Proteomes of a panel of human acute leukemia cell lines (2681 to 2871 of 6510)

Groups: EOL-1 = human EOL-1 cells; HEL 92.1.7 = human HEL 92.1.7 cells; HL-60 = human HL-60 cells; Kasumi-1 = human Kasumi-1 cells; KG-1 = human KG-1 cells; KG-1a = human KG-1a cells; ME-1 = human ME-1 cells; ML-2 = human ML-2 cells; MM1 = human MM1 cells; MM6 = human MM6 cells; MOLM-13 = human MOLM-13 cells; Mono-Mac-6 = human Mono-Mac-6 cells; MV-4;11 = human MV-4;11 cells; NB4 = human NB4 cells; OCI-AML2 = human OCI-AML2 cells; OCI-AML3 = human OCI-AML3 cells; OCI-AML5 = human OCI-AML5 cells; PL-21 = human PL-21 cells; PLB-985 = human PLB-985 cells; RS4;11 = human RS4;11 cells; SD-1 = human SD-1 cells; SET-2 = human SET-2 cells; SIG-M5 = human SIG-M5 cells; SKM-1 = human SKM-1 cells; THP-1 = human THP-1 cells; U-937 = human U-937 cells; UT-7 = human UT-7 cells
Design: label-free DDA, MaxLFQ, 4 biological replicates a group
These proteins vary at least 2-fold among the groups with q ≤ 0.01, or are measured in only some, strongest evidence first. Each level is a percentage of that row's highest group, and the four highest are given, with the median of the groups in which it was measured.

| Symbol | Protein | Levels |
| --- | --- | --- |
| HGS | Hepatocyte growth factor-regulated tyrosine kinase substrate | SET-2 (100), UT-7 (97), HEL 92.1.7 (95), THP-1 (80), median of 27 (54) |
| G6PD | Glucose-6-phosphate 1-dehydrogenase | MM1 (100), SKM-1 (81), SET-2 (78), PL-21 (77), median of 27 (48) |
| RBM28 | RNA-binding protein 28 | PLB-985 (100), ME-1 (100), KG-1 (89), UT-7 (82), median of 27 (65) |
| MRPL40 | Large ribosomal subunit protein mL40 | HL-60 (100), PLB-985 (68), ME-1 (59), SKM-1 (58), median of 27 (44) |
| LYPLA2 | Acyl-protein thioesterase 2 | HEL 92.1.7 (100), MM1 (66), SD-1 (62), OCI-AML3 (61), median of 27 (43) |
| BAZ2A | Bromodomain adjacent to zinc finger domain protein 2A | HEL 92.1.7 (100), THP-1 (68), OCI-AML3 (46), NB4 (44), median of 27 (27) |
| COG4 | Conserved oligomeric Golgi complex subunit 4 | ML-2 (100), HL-60 (92), THP-1 (86), PL-21 (68), median of 27 (45) |
| YES1 | Tyrosine-protein kinase Yes | KG-1a (100), SD-1 (81), KG-1 (53), MV-4;11 (33), median of 23 (23) |
| DNAJC7 | DnaJ homolog subfamily C member 7 | THP-1 (100), SIG-M5 (77), RS4;11 (68), MV-4;11 (68), median of 27 (52) |
| TUBB8/TUBB8B | Tubulin beta-8 chain | OCI-AML2 (100), OCI-AML5 (70), THP-1 (68), Mono-Mac-6 (66), median of 26 (39) |
| MAN2A1 | Alpha-mannosidase 2 | SD-1 (100), OCI-AML2 (86), THP-1 (72), Kasumi-1 (68), median of 26 (37) |
| GLTP | Glycolipid transfer protein | SD-1 (100), KG-1a (91), KG-1 (76), SKM-1 (57), median of 24 (27) |
| SMIM12 | Small integral membrane protein 12 | HEL 92.1.7 (100), SET-2 (68), SKM-1 (67), UT-7 (63), median of 27 (38) |
| VPS16 | Vacuolar protein sorting-associated protein 16 homolog | Kasumi-1 (100), ME-1 (99), OCI-AML5 (96), U-937 (91), median of 27 (76) |
| CHPF2 | Chondroitin sulfate glucuronyltransferase | MM6 (100), NB4 (96), Mono-Mac-6 (75), HEL 92.1.7 (59), median of 24 (31) |
| ATPAF2 | ATP synthase mitochondrial F1 complex assembly factor 2 | SKM-1 (100), RS4;11 (53), OCI-AML2 (50), MM1 (50), median of 25 (35) |
| GNG10/DNAJC25 | Guanine nucleotide-binding protein G(I)/G(S)/G(O) subunit gamma-10 | OCI-AML5 (100), OCI-AML3 (99), OCI-AML2 (57), ML-2 (48), median of 21 (30) |
| PRDX6 | Peroxiredoxin-6 | HEL 92.1.7 (100), ME-1 (91), Kasumi-1 (75), UT-7 (74), median of 27 (55) |
| HNRNPH2 | Heterogeneous nuclear ribonucleoprotein H2 | MOLM-13 (100), U-937 (93), MM1 (84), OCI-AML3 (81), median of 27 (64) |
| HPS3 | BLOC-2 complex member HPS3 | NB4 (100), Mono-Mac-6 (58), ML-2 (57), MM6 (46), median of 26 (34) |
| TTC4 | Tetratricopeptide repeat protein 4 | U-937 (100), UT-7 (84), HEL 92.1.7 (79), SKM-1 (67), median of 27 (43) |
| TONSL | Tonsoku-like protein | THP-1 (100), OCI-AML2 (97), HL-60 (96), RS4;11 (91), median of 27 (65) |
| SLC19A1 | Reduced folate transporter | UT-7 (100), HL-60 (88), OCI-AML2 (84), Mono-Mac-6 (75), median of 27 (29) |
| BUD13 | BUD13 homolog | KG-1a (100), HEL 92.1.7 (100), ME-1 (87), NB4 (87), median of 27 (54) |
| CDK2 | Cyclin-dependent kinase 2 | ML-2 (100), HL-60 (92), RS4;11 (82), SD-1 (75), median of 27 (45) |
| PHB1 | Prohibitin 1 | HL-60 (100), ME-1 (71), PLB-985 (68), SD-1 (67), median of 27 (44) |
| PRKRA | Interferon-inducible double-stranded RNA-dependent protein kinase activator A | NB4 (100), RS4;11 (90), EOL-1 (90), U-937 (90), median of 27 (47) |
| AP2S1 | AP-2 complex subunit sigma | Mono-Mac-6 (100), KG-1a (97), SET-2 (91), MM6 (88), median of 27 (71) |
| PCYT1A | Choline-phosphate cytidylyltransferase A | OCI-AML2 (100), HEL 92.1.7 (89), SET-2 (88), MM1 (75), median of 27 (47) |
| LRRC40 | Leucine-rich repeat-containing protein 40 | KG-1 (100), RS4;11 (91), U-937 (91), KG-1a (84), median of 27 (65) |
| SDSL | Serine dehydratase-like | SET-2 (100), MM1 (83), THP-1 (75), HEL 92.1.7 (72), median of 20 (32) |
| H3-7 | Histone H3-7 | RS4;11 (100), HL-60 (100), Kasumi-1 (93), PL-21 (87), median of 27 (67) |
| POGLUT2 | Protein O-glucosyltransferase 2 | Kasumi-1 (100), ME-1 (87), NB4 (59), SKM-1 (49), median of 12 (28) |
| SURF6 | Surfeit locus protein 6 | PLB-985 (100), UT-7 (90), SIG-M5 (87), KG-1 (80), median of 27 (53) |
| TFG | Protein TFG | SET-2 (100), HEL 92.1.7 (94), RS4;11 (87), THP-1 (78), median of 27 (68) |
| IARS2 | Isoleucine--tRNA ligase, mitochondrial | OCI-AML2 (100), HL-60 (93), OCI-AML3 (77), SKM-1 (70), median of 27 (51) |
| MTPN | Myotrophin | SKM-1 (100), Mono-Mac-6 (82), NB4 (80), MM1 (79), median of 27 (54) |
| HMGCR | 3-hydroxy-3-methylglutaryl-coenzyme A reductase | PL-21 (100), MM6 (78), Mono-Mac-6 (72), Kasumi-1 (60), median of 24 (31) |
| NCOR2 | Nuclear receptor corepressor 2 | KG-1a (100), KG-1 (74), PLB-985 (63), EOL-1 (63), median of 27 (46) |
| EDF1 | Endothelial differentiation-related factor 1 | SD-1 (100), MM6 (95), UT-7 (94), RS4;11 (89), median of 27 (66) |
| NDUFA13 | NADH dehydrogenase [ubiquinone] 1 alpha subcomplex subunit 13 | HL-60 (100), MOLM-13 (89), OCI-AML5 (84), MV-4;11 (83), median of 27 (58) |
| LSM3 | U6 snRNA-associated Sm-like protein LSm3 | SET-2 (100), SD-1 (87), EOL-1 (86), MOLM-13 (80), median of 27 (61) |
| CTDSPL2 | CTD small phosphatase-like protein 2 | RS4;11 (100), THP-1 (96), MM6 (86), ML-2 (86), median of 27 (65) |
| TRMT6 | tRNA (adenine(58)-N(1))-methyltransferase non-catalytic subunit TRM6 | U-937 (100), UT-7 (91), PL-21 (83), MOLM-13 (65), median of 27 (49) |
| SDHA | Succinate dehydrogenase [ubiquinone] flavoprotein subunit, mitochondrial | HL-60 (100), OCI-AML3 (77), SET-2 (64), OCI-AML2 (61), median of 27 (45) |
| NCKIPSD | NCK-interacting protein with SH3 domain | Mono-Mac-6 (100), THP-1 (99), MM1 (97), MV-4;11 (97), median of 27 (64) |
| MT-CO3 | Cytochrome c oxidase subunit 3 | MOLM-13 (100), HL-60 (93), MV-4;11 (56), THP-1 (53), median of 27 (35) |
| MYCBP2 | E3 ubiquitin-protein ligase MYCBP2 | Mono-Mac-6 (100), MM6 (99), PL-21 (95), OCI-AML3 (95), median of 27 (45) |
| GSDME | Gasdermin-E | SD-1 (100), UT-7 (15), SKM-1 (9), SET-2 (7), median of 7 (7) |
| NAAA | N-acylethanolamine-hydrolyzing acid amidase | EOL-1 (100), OCI-AML3 (95), OCI-AML5 (78), U-937 (66), median of 20 (40) |
| NPTN | Neuroplastin | SKM-1 (100), U-937 (94), OCI-AML2 (84), HL-60 (74), median of 27 (52) |
| ODR4 | Protein odr-4 homolog | HL-60 (100), SKM-1 (90), KG-1 (86), MM1 (66), median of 27 (46) |
| AKAP13 | A-kinase anchor protein 13 | SD-1 (100), OCI-AML5 (58), KG-1a (56), OCI-AML3 (55), median of 26 (34) |
| UGP2 | UTP--glucose-1-phosphate uridylyltransferase | EOL-1 (100), MV-4;11 (74), OCI-AML5 (69), KG-1a (69), median of 27 (48) |
| PSMG2 | Proteasome assembly chaperone 2 | UT-7 (100), SET-2 (98), Mono-Mac-6 (85), KG-1 (83), median of 27 (48) |
| VPS25 | Vacuolar protein-sorting-associated protein 25 | SKM-1 (100), ML-2 (73), MM1 (70), Kasumi-1 (67), median of 27 (51) |
| RDH11 | Retinol dehydrogenase 11 | ME-1 (100), SET-2 (95), KG-1 (84), Mono-Mac-6 (83), median of 27 (60) |
| RPF1 | Ribosome production factor 1 | PLB-985 (100), HL-60 (84), RS4;11 (83), HEL 92.1.7 (83), median of 27 (58) |
| MRPL46 | Large ribosomal subunit protein mL46 | HL-60 (100), PLB-985 (60), SD-1 (47), KG-1a (47), median of 27 (40) |
| AGPS | Alkyldihydroxyacetonephosphate synthase, peroxisomal | HL-60 (100), PLB-985 (73), THP-1 (69), ML-2 (67), median of 27 (48) |
| RPUSD4 | Pseudouridylate synthase RPUSD4, mitochondrial | HL-60 (100), PLB-985 (82), KG-1 (77), Mono-Mac-6 (61), median of 26 (34) |
| DNMT3A | DNA (cytosine-5)-methyltransferase 3A | Kasumi-1 (100), SET-2 (37), U-937 (35), THP-1 (34), median of 26 (19) |
| LARP1 | La-related protein 1 | UT-7 (100), PLB-985 (93), SKM-1 (73), HEL 92.1.7 (69), median of 27 (55) |
| GPI | Glucose-6-phosphate isomerase | U-937 (100), SKM-1 (74), PL-21 (68), MV-4;11 (67), median of 27 (50) |
| MAIP1 | m-AAA protease-interacting protein 1, mitochondrial | HL-60 (100), HEL 92.1.7 (61), U-937 (61), Kasumi-1 (55), median of 27 (43) |
| SEC23B | Protein transport protein Sec23B | Mono-Mac-6 (100), THP-1 (98), OCI-AML3 (96), MM6 (93), median of 27 (54) |
| LEF1 | Lymphoid enhancer-binding factor 1 | RS4;11 (100), SET-2 (2), KG-1a (1) |
| MESD | LRP chaperone MESD | ME-1 (100), HL-60 (98), ML-2 (91), SET-2 (88), median of 27 (58) |
| ANKRD17 | Ankyrin repeat domain-containing protein 17 | EOL-1 (100), UT-7 (96), KG-1a (88), SET-2 (87), median of 27 (64) |
| ISOC1 | Isochorismatase domain-containing protein 1 | SKM-1 (100), SD-1 (92), UT-7 (82), Kasumi-1 (80), median of 27 (46) |
| ATP6V1H | V-type proton ATPase subunit H | MM1 (100), Mono-Mac-6 (84), SKM-1 (71), PL-21 (70), median of 27 (49) |
| MTA1 | Metastasis-associated protein MTA1 | KG-1a (100), Kasumi-1 (76), ME-1 (65), NB4 (63), median of 27 (53) |
| PAIP1 | Polyadenylate-binding protein-interacting protein 1 | OCI-AML3 (100), NB4 (81), SET-2 (80), UT-7 (75), median of 27 (53) |
| NHERF2 | Na(+)/H(+) exchange regulatory cofactor NHE-RF2 | ME-1 (100), SET-2 (50), SKM-1 (33), OCI-AML3 (29), median of 10 (18) |
| ATP5PB | ATP synthase peripheral stalk subunit b, mitochondrial | HL-60 (100), Kasumi-1 (82), OCI-AML5 (71), MV-4;11 (67), median of 27 (47) |
| SLAIN2 | SLAIN motif-containing protein 2 | EOL-1 (100), NB4 (93), SET-2 (87), HEL 92.1.7 (82), median of 26 (47) |
| AMPD3 | AMP deaminase 3 | EOL-1 (100), ME-1 (97), PL-21 (45), KG-1a (40), median of 20 (28) |
| CSNK2A1/CSNK2A3 | Casein kinase II subunit alpha | UT-7 (100), U-937 (75), MM6 (70), PL-21 (70), median of 27 (53) |
| GCDH | Glutaryl-CoA dehydrogenase, mitochondrial | ME-1 (100), HL-60 (83), Kasumi-1 (77), SET-2 (72), median of 27 (42) |
| NFKBIB | NF-kappa-B inhibitor beta | KG-1a (100), UT-7 (87), SKM-1 (70), SET-2 (65), median of 27 (51) |
| POLR1E | DNA-directed RNA polymerase I subunit RPA49 | PLB-985 (100), HL-60 (95), U-937 (76), MV-4;11 (71), median of 27 (53) |
| LDHA | L-lactate dehydrogenase A chain | OCI-AML2 (100), MOLM-13 (100), SKM-1 (92), KG-1a (90), median of 27 (79) |
| PON2 | Paraoxonase | SKM-1 (100), KG-1 (72), MOLM-13 (62), Kasumi-1 (62), median of 19 (47) |
| ARPC4 | Actin-related protein 2/3 complex subunit 4 | MM1 (100), SKM-1 (98), Mono-Mac-6 (91), MV-4;11 (84), median of 27 (63) |
| MRPL50 | Large ribosomal subunit protein mL50 | HL-60 (100), PLB-985 (65), SD-1 (56), OCI-AML5 (53), median of 27 (43) |
| BRD7 | Bromodomain-containing protein 7 | RS4;11 (100), PL-21 (86), HEL 92.1.7 (80), THP-1 (80), median of 27 (62) |
| SHOC2 | Leucine-rich repeat protein SHOC-2 | ML-2 (100), Kasumi-1 (86), NB4 (85), OCI-AML3 (85), median of 27 (56) |
| FAM83H | Protein FAM83H | OCI-AML3 (100), MM6 (13), Mono-Mac-6 (5), MV-4;11 (4), median of 6 (4) |
| TTC27 | Tetratricopeptide repeat protein 27 | U-937 (100), HL-60 (81), RS4;11 (65), OCI-AML5 (64), median of 27 (49) |
| TBC1D15 | TBC1 domain family member 15 | ML-2 (100), EOL-1 (85), KG-1a (78), MV-4;11 (75), median of 27 (54) |
| TRAP1 | Heat shock protein 75 kDa, mitochondrial | HL-60 (100), PLB-985 (69), SIG-M5 (62), KG-1 (61), median of 27 (41) |
| VAMP3 | Vesicle-associated membrane protein 3 | UT-7 (100), RS4;11 (90), HEL 92.1.7 (71), KG-1 (70), median of 25 (45) |
| PCNP | PEST proteolytic signal-containing nuclear protein | NB4 (100), HEL 92.1.7 (99), OCI-AML2 (90), SIG-M5 (88), median of 27 (68) |
| LSM14A | Protein LSM14 homolog A | SET-2 (100), KG-1a (82), UT-7 (68), MV-4;11 (67), median of 27 (45) |
| AKAP17A | A-kinase anchor protein 17A | KG-1 (100), RS4;11 (86), SKM-1 (78), KG-1a (71), median of 27 (54) |
| SRPRB | Signal recognition particle receptor subunit beta | HL-60 (100), PLB-985 (81), Mono-Mac-6 (80), KG-1 (69), median of 27 (55) |
| C5orf22 | UPF0489 protein C5orf22 | OCI-AML3 (100), PL-21 (91), SD-1 (88), OCI-AML2 (80), median of 27 (60) |
| NAXE | NAD(P)H-hydrate epimerase | MM6 (100), Mono-Mac-6 (88), OCI-AML3 (83), ME-1 (71), median of 27 (56) |
| PLD1 | Phospholipase D1 | SD-1 (100), RS4;11 (98), Kasumi-1 (80), SKM-1 (79), median of 25 (43) |
| LDHB | L-lactate dehydrogenase B chain | PL-21 (100), NB4 (83), HEL 92.1.7 (79), SIG-M5 (72), median of 27 (51) |
| DHPS | Deoxyhypusine synthase | PL-21 (100), OCI-AML5 (94), UT-7 (75), SET-2 (71), median of 27 (53) |
| PITPNC1 | Cytoplasmic phosphatidylinositol transfer protein 1 | ML-2 (100), Mono-Mac-6 (90), MM6 (77), EOL-1 (65), median of 14 (35) |
| RING1 | E3 ubiquitin-protein ligase RING1 | THP-1 (100), KG-1a (85), EOL-1 (83), MOLM-13 (77), median of 27 (47) |
| SBDS | Ribosome maturation protein SBDS | KG-1 (100), U-937 (92), UT-7 (86), NB4 (84), median of 27 (49) |
| TOMM34 | Mitochondrial import receptor subunit TOM34 | SIG-M5 (100), KG-1 (72), PL-21 (67), RS4;11 (66), median of 27 (42) |
| SEC61G | Protein transport protein Sec61 subunit gamma | SD-1 (100), SET-2 (74), ME-1 (70), SIG-M5 (59), median of 20 (37) |
| NDUFB5 | NADH dehydrogenase [ubiquinone] 1 beta subcomplex subunit 5, mitochondrial | HL-60 (100), MOLM-13 (73), OCI-AML2 (71), MV-4;11 (68), median of 27 (55) |
| SEMA4D | Semaphorin-4D | KG-1a (100), UT-7 (51), KG-1 (42), U-937 (39), median of 21 (23) |
| SNX17 | Sorting nexin-17 | SKM-1 (100), SIG-M5 (81), OCI-AML3 (77), SD-1 (72), median of 27 (57) |
| PTRHD1 | Putative peptidyl-tRNA hydrolase PTRHD1 | MOLM-13 (100), OCI-AML3 (90), MM6 (88), SKM-1 (88), median of 27 (62) |
| ZBTB7B | Zinc finger and BTB domain-containing protein 7B | OCI-AML3 (100), PLB-985 (84), SKM-1 (75), PL-21 (75), median of 18 (27) |
| PSMD5 | 26S proteasome non-ATPase regulatory subunit 5 | KG-1a (100), MOLM-13 (95), KG-1 (93), Kasumi-1 (84), median of 26 (64) |
| OSBPL8 | Oxysterol-binding protein-related protein 8 | HEL 92.1.7 (100), ML-2 (95), SET-2 (93), NB4 (73), median of 27 (52) |
| NUDC | Nuclear migration protein nudC | HEL 92.1.7 (100), UT-7 (87), U-937 (78), PL-21 (72), median of 27 (54) |
| TEX264 | Testis-expressed protein 264 | MM1 (100), MV-4;11 (95), HL-60 (90), OCI-AML3 (82), median of 27 (68) |
| TBC1D13 | TBC1 domain family member 13 | MM1 (100), MM6 (83), Mono-Mac-6 (77), UT-7 (63), median of 27 (45) |
| ATP5PD | ATP synthase peripheral stalk subunit d, mitochondrial | HL-60 (100), Kasumi-1 (71), MM1 (69), SIG-M5 (69), median of 27 (51) |
| APTX | Aprataxin | SD-1 (100), NB4 (93), SKM-1 (71), KG-1 (62), median of 26 (43) |
| SUGT1 | Protein SGT1 homolog | HEL 92.1.7 (100), MOLM-13 (99), SD-1 (97), U-937 (93), median of 27 (68) |
| HDGFL2 | Hepatoma-derived growth factor-related protein 2 | KG-1a (100), OCI-AML3 (94), MV-4;11 (90), OCI-AML5 (87), median of 27 (64) |
| ADSL | Adenylosuccinate lyase | Kasumi-1 (100), PLB-985 (90), RS4;11 (81), HL-60 (80), median of 27 (65) |
| PPFIA1 | Liprin-alpha-1 | KG-1a (100), OCI-AML3 (93), MM6 (82), Mono-Mac-6 (80), median of 27 (43) |
| PPP1R9B | Neurabin-2 | KG-1a (100), HEL 92.1.7 (89), SET-2 (83), OCI-AML3 (83), median of 27 (58) |
| VCPIP1 | Deubiquitinating protein VCPIP1 | MOLM-13 (100), OCI-AML2 (88), KG-1 (88), MM1 (82), median of 27 (46) |
| CHAMP1 | Chromosome alignment-maintaining phosphoprotein 1 | MM1 (100), SIG-M5 (91), RS4;11 (90), PL-21 (88), median of 27 (66) |
| PHF6 | PHD finger protein 6 | Kasumi-1 (100), RS4;11 (79), SIG-M5 (77), UT-7 (76), median of 27 (53) |
| FAF2 | FAS-associated factor 2 | HL-60 (100), MM1 (95), ML-2 (92), SIG-M5 (89), median of 27 (71) |
| TERF2IP | Telomeric repeat-binding factor 2-interacting protein 1 | RS4;11 (100), NB4 (92), KG-1a (90), HEL 92.1.7 (84), median of 27 (68) |
| ATP6V1C1 | V-type proton ATPase subunit C 1 | PL-21 (100), OCI-AML2 (95), SIG-M5 (87), OCI-AML5 (82), median of 27 (66) |
| TPM3 | Tropomyosin alpha-3 chain | PL-21 (100), SET-2 (90), UT-7 (82), HEL 92.1.7 (80), median of 27 (55) |
| GATD1 | Glutamine amidotransferase-like class 1 domain-containing protein 1 | SKM-1 (100), MM1 (87), OCI-AML3 (67), PL-21 (60), median of 27 (37) |
| GPKOW | G-patch domain and KOW motifs-containing protein | SET-2 (100), U-937 (100), PL-21 (97), OCI-AML2 (91), median of 27 (73) |
| SEPHS1 | Selenide, water dikinase 1 | HEL 92.1.7 (100), Kasumi-1 (90), KG-1a (90), SD-1 (86), median of 27 (72) |
| PARP9 | Protein mono-ADP-ribosyltransferase PARP9 | SET-2 (100), OCI-AML2 (28), KG-1a (27), HEL 92.1.7 (18), median of 11 (5) |
| TXN2 | Thioredoxin, mitochondrial | SET-2 (100), OCI-AML3 (71), MM1 (68), OCI-AML5 (61), median of 27 (47) |
| ETFDH | Electron transfer flavoprotein-ubiquinone oxidoreductase, mitochondrial | HL-60 (100), MM6 (99), OCI-AML3 (85), Mono-Mac-6 (82), median of 27 (44) |
| BTF3 | Transcription factor BTF3 | OCI-AML5 (100), SIG-M5 (85), OCI-AML2 (80), PLB-985 (77), median of 27 (54) |
| EPS15L1 | Epidermal growth factor receptor substrate 15-like 1 | KG-1a (100), UT-7 (96), OCI-AML5 (93), KG-1 (75), median of 27 (58) |
| PPIL1 | Peptidyl-prolyl cis-trans isomerase-like 1 | KG-1 (100), UT-7 (68), Kasumi-1 (65), KG-1a (63), median of 27 (50) |
| NOC2L | Nucleolar complex protein 2 homolog | HL-60 (100), Kasumi-1 (74), U-937 (73), PLB-985 (72), median of 27 (52) |
| RRAGC | Ras-related GTP-binding protein C | U-937 (100), UT-7 (73), SET-2 (67), HL-60 (61), median of 27 (47) |
| NCDN | Neurochondrin | SET-2 (100), MM6 (87), OCI-AML3 (79), Mono-Mac-6 (79), median of 27 (59) |
| HPRT1 | Hypoxanthine-guanine phosphoribosyltransferase | KG-1a (100), KG-1 (84), RS4;11 (80), ME-1 (80), median of 27 (51) |
| RNASEH2B | Ribonuclease H2 subunit B | OCI-AML2 (100), ML-2 (95), MM1 (92), THP-1 (90), median of 27 (62) |
| H3C15 | Histone H3.2 | ML-2 (100), SD-1 (68), HL-60 (62), PLB-985 (61), median of 27 (42) |
| OLA1 | Obg-like ATPase 1 | U-937 (100), Kasumi-1 (71), HEL 92.1.7 (67), RS4;11 (62), median of 27 (49) |
| VPS35 | Vacuolar protein sorting-associated protein 35 | ME-1 (100), OCI-AML5 (93), MV-4;11 (92), EOL-1 (87), median of 27 (74) |
| PTP4A2 | Protein tyrosine phosphatase type IVA 2 | SD-1 (100), ME-1 (84), MM6 (69), KG-1 (66), median of 27 (50) |
| TAF15 | TATA-binding protein-associated factor 2N | RS4;11 (100), KG-1 (87), Kasumi-1 (87), SET-2 (85), median of 27 (54) |
| TBCE | Tubulin-specific chaperone E | SKM-1 (100), UT-7 (95), SET-2 (81), OCI-AML2 (74), median of 27 (51) |
| DICER1 | Endoribonuclease Dicer | SET-2 (100), RS4;11 (71), KG-1a (67), HEL 92.1.7 (63), median of 27 (51) |
| RRAGA/RRAGB | Ras-related GTP-binding protein A | UT-7 (100), U-937 (76), SD-1 (66), HEL 92.1.7 (62), median of 27 (44) |
| FCER2 | Low affinity immunoglobulin epsilon Fc receptor | SD-1 (100), MOLM-13 (12), SIG-M5 (11), MM1 (6), median of 7 (6) |
| HSDL1 | Inactive hydroxysteroid dehydrogenase-like protein 1 | HL-60 (100), NB4 (45), ML-2 (37), Kasumi-1 (36), median of 20 (24) |
| ZGPAT | Zinc finger CCCH-type with G patch domain-containing protein | SD-1 (100), UT-7 (92), PL-21 (71), OCI-AML2 (69), median of 26 (53) |
| PRKACB | cAMP-dependent protein kinase catalytic subunit beta | UT-7 (100), HEL 92.1.7 (91), SET-2 (87), Mono-Mac-6 (68), median of 27 (53) |
| CNN3 | Calponin-3 | THP-1 (100), SET-2 (99), SD-1 (90), SKM-1 (83), median of 12 (24) |
| RNF126 | E3 ubiquitin-protein ligase RNF126 | KG-1a (100), U-937 (96), OCI-AML5 (94), MV-4;11 (88), median of 27 (61) |
| DLST | Dihydrolipoyllysine-residue succinyltransferase component of 2-oxoglutarate dehydrogenase complex, mitochondrial | ME-1 (100), HL-60 (97), ML-2 (93), KG-1a (83), median of 27 (67) |
| VAMP7 | Vesicle-associated membrane protein 7 | Mono-Mac-6 (100), MM6 (94), MM1 (84), PL-21 (82), median of 27 (56) |
| EIF4H | Eukaryotic translation initiation factor 4H | RS4;11 (100), NB4 (77), U-937 (75), MM6 (75), median of 27 (59) |
| PPIB | Peptidyl-prolyl cis-trans isomerase B | THP-1 (100), HL-60 (91), ML-2 (83), MM6 (82), median of 27 (54) |
| RBMX | RNA-binding motif protein, X chromosome | SET-2 (100), HEL 92.1.7 (96), UT-7 (83), OCI-AML2 (82), median of 27 (65) |
| NUP153 | Nuclear pore complex protein Nup153 | UT-7 (100), NB4 (83), RS4;11 (71), MOLM-13 (67), median of 27 (52) |
| STX16 | Syntaxin-16 | SET-2 (100), MM6 (93), Mono-Mac-6 (83), ME-1 (69), median of 27 (53) |
| GBP5 | Guanylate-binding protein 5 | KG-1a (100), ME-1 (25), KG-1 (11), SKM-1 (8), median of 8 (6) |
| LETMD1 | LETM1 domain-containing protein 1 | ML-2 (100), HL-60 (100), RS4;11 (86), KG-1 (53), median of 24 (33) |
| RPN1 | Dolichyl-diphosphooligosaccharide--protein glycosyltransferase subunit 1 | HL-60 (100), THP-1 (98), ME-1 (88), Mono-Mac-6 (79), median of 27 (61) |
| PEBP1 | Phosphatidylethanolamine-binding protein 1 | KG-1a (100), Kasumi-1 (98), EOL-1 (89), NB4 (88), median of 27 (51) |
| CLINT1 | Clathrin interactor 1 | UT-7 (100), OCI-AML3 (91), OCI-AML5 (71), EOL-1 (69), median of 27 (60) |
| RNF181 | E3 ubiquitin-protein ligase RNF181 | SKM-1 (100), MM6 (98), Mono-Mac-6 (88), SD-1 (83), median of 27 (59) |
| DNAJC21 | DnaJ homolog subfamily C member 21 | OCI-AML3 (100), PLB-985 (87), NB4 (69), PL-21 (66), median of 27 (49) |
| SMARCAL1 | SWI/SNF-related matrix-associated actin-dependent regulator of chromatin subfamily A-like protein 1 | HEL 92.1.7 (100), SET-2 (67), RS4;11 (58), NB4 (57), median of 27 (42) |
| MRPL45 | Large ribosomal subunit protein mL45 | HL-60 (100), SIG-M5 (58), PLB-985 (56), SET-2 (52), median of 27 (43) |
| YWHAE | 14-3-3 protein epsilon | SET-2 (100), RS4;11 (91), SD-1 (84), EOL-1 (81), median of 27 (54) |
| UPF2 | Regulator of nonsense transcripts 2 | HEL 92.1.7 (100), Kasumi-1 (94), UT-7 (92), MV-4;11 (88), median of 27 (68) |
| GPALPP1 | GPALPP motifs-containing protein 1 | PL-21 (100), U-937 (96), ME-1 (88), ML-2 (76), median of 27 (54) |
| DYNC1H1 | Cytoplasmic dynein 1 heavy chain 1 | SET-2 (100), THP-1 (87), RS4;11 (83), KG-1 (80), median of 27 (66) |
| DDRGK1 | DDRGK domain-containing protein 1 | MOLM-13 (100), OCI-AML2 (84), RS4;11 (79), MM1 (79), median of 27 (54) |
| ETNK1 | Ethanolamine kinase 1 | PL-21 (100), NB4 (81), Mono-Mac-6 (69), SD-1 (68), median of 25 (49) |
| PIEZO1 | Piezo-type mechanosensitive ion channel component 1 | Kasumi-1 (100), SKM-1 (51), ME-1 (39), KG-1a (38), median of 23 (26) |
| KSR1 | Kinase suppressor of Ras 1 | SET-2 (100), HEL 92.1.7 (72), SD-1 (39), KG-1 (20), median of 11 (19) |
| PRPS2 | Ribose-phosphate pyrophosphokinase 2 | PL-21 (100), SIG-M5 (84), ML-2 (81), EOL-1 (80), median of 27 (62) |
| RAMAC | RNA guanine-N7 methyltransferase activating subunit | SET-2 (100), HEL 92.1.7 (96), MM1 (91), SKM-1 (85), median of 27 (65) |
| ZNF574 | Zinc finger protein 574 | RS4;11 (100), Kasumi-1 (100), ML-2 (79), KG-1a (76), median of 27 (54) |
| PAICS | Bifunctional phosphoribosylaminoimidazole carboxylase/phosphoribosylaminoimidazole succinocarboxamide synthetase | Kasumi-1 (100), UT-7 (62), PL-21 (60), EOL-1 (59), median of 27 (43) |
| GNL1 | Guanine nucleotide-binding protein-like 1 | SET-2 (100), NB4 (93), MM6 (90), HEL 92.1.7 (87), median of 27 (56) |
| RPP40 | Ribonuclease P protein subunit p40 | UT-7 (100), KG-1 (73), U-937 (64), EOL-1 (62), median of 27 (41) |
| UNC119B | Protein unc-119 homolog B | ML-2 (100), NB4 (89), ME-1 (86), RS4;11 (77), median of 27 (48) |
| CDC37 | Hsp90 co-chaperone Cdc37 | UT-7 (100), NB4 (84), HEL 92.1.7 (79), OCI-AML5 (71), median of 27 (41) |
| UBE3A | Ubiquitin-protein ligase E3A | RS4;11 (100), MM6 (97), SET-2 (97), UT-7 (95), median of 27 (68) |